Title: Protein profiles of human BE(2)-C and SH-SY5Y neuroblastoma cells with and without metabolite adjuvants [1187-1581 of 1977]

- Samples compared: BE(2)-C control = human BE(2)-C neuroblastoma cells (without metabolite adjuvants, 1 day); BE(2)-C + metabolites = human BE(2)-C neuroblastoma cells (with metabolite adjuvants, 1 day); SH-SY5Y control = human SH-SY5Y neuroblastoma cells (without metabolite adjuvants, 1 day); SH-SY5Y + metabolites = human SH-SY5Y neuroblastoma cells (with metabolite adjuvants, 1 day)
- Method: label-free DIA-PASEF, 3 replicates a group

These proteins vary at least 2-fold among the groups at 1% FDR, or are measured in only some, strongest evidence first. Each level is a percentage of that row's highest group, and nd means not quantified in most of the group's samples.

symbol,BE(2)-C control,BE(2)-C + metabolites,SH-SY5Y control,SH-SY5Y + metabolites
ERGIC3,100,89,49,46
RET,82,100,43,51
CEPT1,92,100,46,38
MORC3,48,48,88,100
TRIOBP,43,42,100,91
TXNDC12,56,49,100,98
SRC,51,48,100,81
MEX3C,40,30,92,100
LZIC,44,44,100,91
RTN4,46,49,98,100
ESPL1,87,100,38,55
PCOLCE2,96,100,33,nd
FASTKD1,100,94,49,45
NCLN,100,95,52,49
DLG5,34,34,70,100
PA2G4,100,99,50,50
FASTKD5,100,93,57,50
SLC44A2,36,43,89,100
IKBKB,94,100,42,50
PTPRS,100,99,45,52
GMDS,43,41,100,96
TMED3,100,98,46,48
CD46,93,100,35,39
SLC44A1,28,37,72,100
ATG9A,100,99,47,47
CLN3,76,100,32,41
IRGQ,46,46,97,100
ATP5F1D,100,92,29,46
RBM15B,46,43,100,84
SYNE3,100,78,47,40
NDUFA8,100,94,54,45
APAF1,60,40,94,100
TRIM65,42,49,88,100
ANGEL1,76,100,26,34
MRPL40,100,97,62,44
ATF6,100,100,30,51
PITPNM1,28,38,89,100
MPP2,100,100,52,44
USP48,48,52,100,97
HDAC8,43,44,100,98
CELF2,31,31,100,36
NMT2,43,43,100,92
BICD2,91,100,46,53
GATB,100,98,62,46
L2HGDH,100,88,60,49
ACOT7,51,49,100,89
SCAMP1,91,100,52,45
ALG2,100,91,48,46
ACOT11,49,38,100,83
SEPSECS,34,31,100,90
COX5A,100,79,75,35
BCKDHA,100,94,55,50
ABCF3,100,96,48,49
PTPMT1,93,100,51,42
PRAF2,47,42,100,72
MFSD3,39,46,100,100
NDUFA3,96,100,74,25
DLD,100,92,58,47
BCORL1,37,40,100,96
MPDU1,45,40,100,88
ACOX3,40,41,100,90
TANK,42,41,100,94
ARFIP2,42,53,88,100
DHTKD1,99,100,49,44
WASF2,33,44,100,64
ESF1,100,95,57,46
MEIS1,55,38,92,100
ABHD16A,58,48,100,79
ASNSD1,50,100,18,40
B3GNTL1,22,39,100,71
UTP23,100,93,53,41
ASMTL,44,49,100,89
PFDN4,45,46,100,26
CENPS,41,37,100,70
PLEKHA2,35,26,79,100
ANTXR2,95,100,47,90
B3GAT3,47,49,84,100
GNG12,36,30,100,52
CCDC71L,57,40,100,73
CCDC9,43,48,93,100
POGK,42,40,79,100
DNAJC16,45,42,86,100
TRIO,49,52,70,100
PAFAH2,40,38,100,100
RRP1,100,90,63,48
PCMTD2,63,100,28,42
PLXNA1,98,100,51,46
TGFB1,100,87,44,34
GSTT2B,84,100,48,46
GSTO1,48,49,100,96
TMOD2,97,100,49,51
TOM1L2,49,43,91,100
TMEM186,87,100,40,34
VANGL2,46,36,100,93
MAP7D1,53,49,98,100
NMNAT2,56,100,nd,22
ID1,63,75,31,100
MARK1,25,30,90,100
SCARB2,100,96,44,96
GRPEL2,100,89,69,47
NCBP3,52,49,100,85
TBC1D5,51,46,100,92
HMGB2,43,50,100,80
EFHD2,48,42,97,100
SLC23A2,100,67,32,40
PIR,52,49,100,98
MCCC1,100,90,54,46
UBE2H,44,50,81,100
PEX14,46,45,87,100
PDK3,49,43,100,96
CLK2,49,44,74,100
ATP5ME,98,99,100,30
UQCRH,49,44,100,26
FBN1,nd,nd,33,100
SOX11,20,nd,100,95
GLCCI1,41,45,100,67
TRABD,91,100,49,54
C4B,67,45,39,100
ICMT,47,46,85,100
DPYD,74,100,57,38
NDUFB9,94,100,52,47
WNK3,nd,28,96,100
SMAD4,49,49,88,100
PCDH9,100,86,35,36
PINX1,100,76,48,46
ARID5B,35,30,76,100
TMED9,100,87,54,50
MSANTD2,45,46,100,94
PHC1,45,45,100,86
FSTL1,nd,nd,42,100
SEMA4C,42,40,87,100
TSPAN15,100,94,29,39
THUMPD3,50,46,100,90
GMEB1,36,58,88,100
MTFR1L,42,42,100,93
CNNM4,42,38,81,100
RACGAP1,98,100,47,72
REC8,32,31,100,84
CTHRC1,20,17,67,100
DCPS,50,51,88,100
ASB7,100,100,38,28
RPS6KA1,47,41,88,100
DNAJC30,100,97,51,44
PDCD2L,100,97,43,56
NR2F2,100,94,63,43
PCTP,38,38,100,79
ELF1,nd,30,100,92
ANKLE2,100,100,50,51
MFAP3,100,95,nd,23
AASS,53,22,100,86
PROS1,100,90,50,40
NOP10,100,83,82,48
RNF149,72,100,29,39
NFS1,100,92,53,48
ZNF22,52,48,100,75
SCO1,46,44,100,77
DDX28,100,89,53,48
NEFH,94,100,63,48
PDE4B,46,35,100,99
NTMT1,64,100,43,52
CAMKK1,71,100,47,28
GNL3,100,89,69,49
ZDHHC13,46,44,100,89
ERI3,51,48,100,88
AMMECR1,96,100,25,52
PPP2R5B,44,33,100,100
DDX59,45,55,86,100
OTUD5,23,25,65,100
MAN1A2,100,98,42,58
BACC1,47,36,100,53
POMGNT1,30,31,68,100
SPR,44,41,100,83
TCEA2,45,43,100,78
WDR4,95,100,50,51
USP4,50,47,100,99
AHNAK2,32,33,97,100
TH,100,88,17,nd
CTSF,36,43,41,100
TRPT1,38,34,93,100
TMEM169,75,100,18,40
LLGL1,47,50,100,94
TANC1,51,49,84,100
MORF4L2,85,100,45,52
TMEM119,nd,24,100,88
MYADM,100,77,41,60
GNPNAT1,95,100,58,48
MOB2,41,35,100,95
MRPL41,100,88,61,48
TUT4,39,42,85,100
SNAP23,92,100,47,59
HMOX1,32,25,62,100
COX7A2,100,85,67,34
LPIN1,93,100,61,49
MT-ATP8,71,61,100,35
TUB,100,92,40,46
BOLA3,99,100,45,42
PIAS2,47,46,90,100
SLC33A1,100,97,44,52
SPCS1,100,32,28,70
NOP2,100,91,65,50
CHORDC1,97,100,54,50
RABL2B,25,35,100,82
ESRRG,82,100,43,52
RUFY1,48,50,100,79
KHNYN,44,57,100,99
PHRF1,46,43,90,100
YIF1A,93,100,46,57
TPST1,46,38,93,100
DIAPH3,87,100,42,67
CISD2,100,88,72,47
POLR1G,100,91,68,44
ARNT,36,48,71,100
STOML1,95,100,37,56
ATP6AP2,87,100,48,52
FBXL8,nd,17,100,47
FCGRT,30,38,80,100
SETD9,39,37,100,90
LARP6,35,42,76,100
FAM219B,97,100,30,42
RRM2,87,100,46,69
RNASEH2A,50,54,100,89
PPAN,100,92,55,49
UBE2E2,22,nd,80,100
NUDT1,52,49,87,100
CCDC59,100,100,51,49
THG1L,100,100,48,54
ETV6,37,39,82,100
MPZL1,98,100,50,56
RRM2B,47,44,73,100
GLOD4,49,50,100,81
YES1,100,95,48,50
SAMM50,100,93,60,49
SHANK2,97,100,51,37
EPN2,49,51,99,100
ERMP1,56,48,100,93
STX6,85,100,49,56
PPP1R13L,24,25,81,100
QSER1,52,41,91,100
CDC45,90,100,49,76
MRPL20,100,86,48,48
RADIL,38,32,88,100
NGRN,100,83,36,45
PNPLA2,33,33,82,100
MAPK8,45,44,100,93
DCAF4,94,100,33,46
SP3,50,39,100,84
HGFAC,47,51,32,100
ZNF593,99,100,55,47
UNC93B1,30,22,100,87
IGFBP2,90,100,45,55
ROCK1,44,51,100,81
SUN2,100,86,48,53
NECTIN1,100,99,50,49
PAG1,100,89,43,36
LGALSL,25,35,100,82
ATP5F1E,86,80,100,36
TCP11L1,47,46,100,87
DCAF5,100,93,40,47
SRPK2,49,51,95,100
PDP2,100,99,48,25
ATAD3C,100,92,59,41
FAM219A,69,100,34,38
MT-ND5,100,83,50,55
RHOF,23,nd,100,56
ANP32E,50,56,96,100
ECI1,100,92,59,50
MVB12B,33,38,100,52
CHEK1,84,100,43,69
CEP131,46,41,100,86
HLA-A,49,49,82,100
MRPL55,100,90,65,48
R3HCC1,100,94,44,45
EYA4,96,100,36,nd
AACS,94,100,52,50
ERLEC1,52,47,84,100
SERPINE1,nd,29,41,100
NEK7,49,44,78,100
GOLT1B,100,78,37,59
EIF3J,100,96,49,58
UEVLD,31,31,60,100
CCDC92,52,39,81,100
KBTBD2,45,49,75,100
RBMS3,32,28,100,51
FASTKD3,100,90,40,34
MAPRE2,91,100,58,48
NTAN1,47,42,84,100
CNPY4,42,44,92,100
MRPL11,100,93,65,49
RAB39A,100,90,61,47
GLUL,77,47,100,52
SLC2A1,49,59,100,65
SRI,42,40,100,59
SLC35A4,97,100,83,42
ADAM22,47,50,75,100
QTRT1,97,100,56,48
UBE2E1,41,50,100,95
FAHD1,100,83,62,46
GULP1,33,34,61,100
PDCD2,100,84,42,59
SIPA1,43,40,90,100
MMP15,100,88,37,33
NPM3,98,100,63,45
TLE3,48,59,82,100
TMEM161A,100,88,47,64
TSSC4,46,40,100,79
GXYLT1,55,48,93,100
KDM5B,49,40,100,98
PCYT2,49,50,100,87
NEU3,81,100,34,45
SMAD3,44,43,86,100
SERPINB8,52,46,100,97
PKD2,39,43,78,100
CCNB2,83,100,49,65
TIMM17B,100,89,50,58
NHP2,100,98,76,50
STEAP3,71,74,100,48
H4C1,56,47,100,49
RPS27L,49,53,100,93
SLC27A6,42,26,47,100
ALKBH5,48,56,90,100
SMAD2,53,47,100,82
GPAM,100,87,46,54
ECD,98,100,49,57
TBC1D10A,38,49,71,100
ATP5F1C,100,91,59,47
NOMO2,100,98,48,50
RGS12,42,41,100,87
NDUFS7,100,89,57,48
NDUFB3,92,100,71,48
ILRUN,33,62,76,100
KIF23,95,100,48,92
REEP6,33,49,85,100
GPAT4,100,94,44,58
FAM98C,39,50,98,100
PLEKHG3,100,88,48,42
ANKRD28,49,54,100,91
GPT,100,82,46,49
PRKD2,45,53,95,100
SRGAP2B,45,45,100,100
TMEM87B,37,30,74,100
TXN2,96,100,49,58
COL4A1,nd,nd,47,100
LRRC8C,56,49,94,100
AHCYL1,85,100,47,58
NCAM1,100,93,49,75
MME,29,nd,100,98
MND1,44,58,86,100
GLRX5,100,91,72,34
TSPAN6,90,100,41,90
NDUFA13,100,93,55,49
ZNF316,39,46,100,94
YPEL5,47,43,68,100
TDRD7,32,25,96,100
UNK,49,52,100,88
KYAT3,54,48,100,81
DOCK10,45,nd,100,95
SIDT2,100,99,27,51
SMG6,41,42,87,100
DOLK,78,66,36,100
DYNC2LI1,100,74,32,57
TM9SF1,91,100,49,54
ERH,54,50,100,39
SRCAP,55,48,100,85
GRAMD4,100,90,48,49
SPPL2A,84,100,41,62
CXXC5,40,48,100,89
LRRC57,100,96,70,49
NOL12,100,100,54,46
H2AC25,32,28,100,22
DERPC,100,49,64,43
RAD51AP1,69,100,41,88
COLEC11,100,86,46,53
MTFMT,100,88,52,46
TTC33,93,100,47,46
PALD1,37,54,100,87
EIF2AK3,47,43,97,100
SLC35F2,100,90,39,51
SLC9B2,100,83,37,nd
TUT1,48,49,82,100
EIF4EBP2,38,32,100,30
ISCA1,94,100,50,52
WWOX,34,33,78,100
CZIB,41,44,100,89
DMTN,29,36,100,80
ZRANB3,41,25,100,59
COL4A2,nd,nd,50,100
DDI2,48,54,100,90
CELF3,53,46,100,78
RAB21,100,92,50,55
FAM83D,100,94,49,74
PPP1R21,46,46,100,92
HSDL1,52,50,100,87
MDH2,100,85,75,50
ZEB2,48,45,65,100
GPC1,44,47,58,100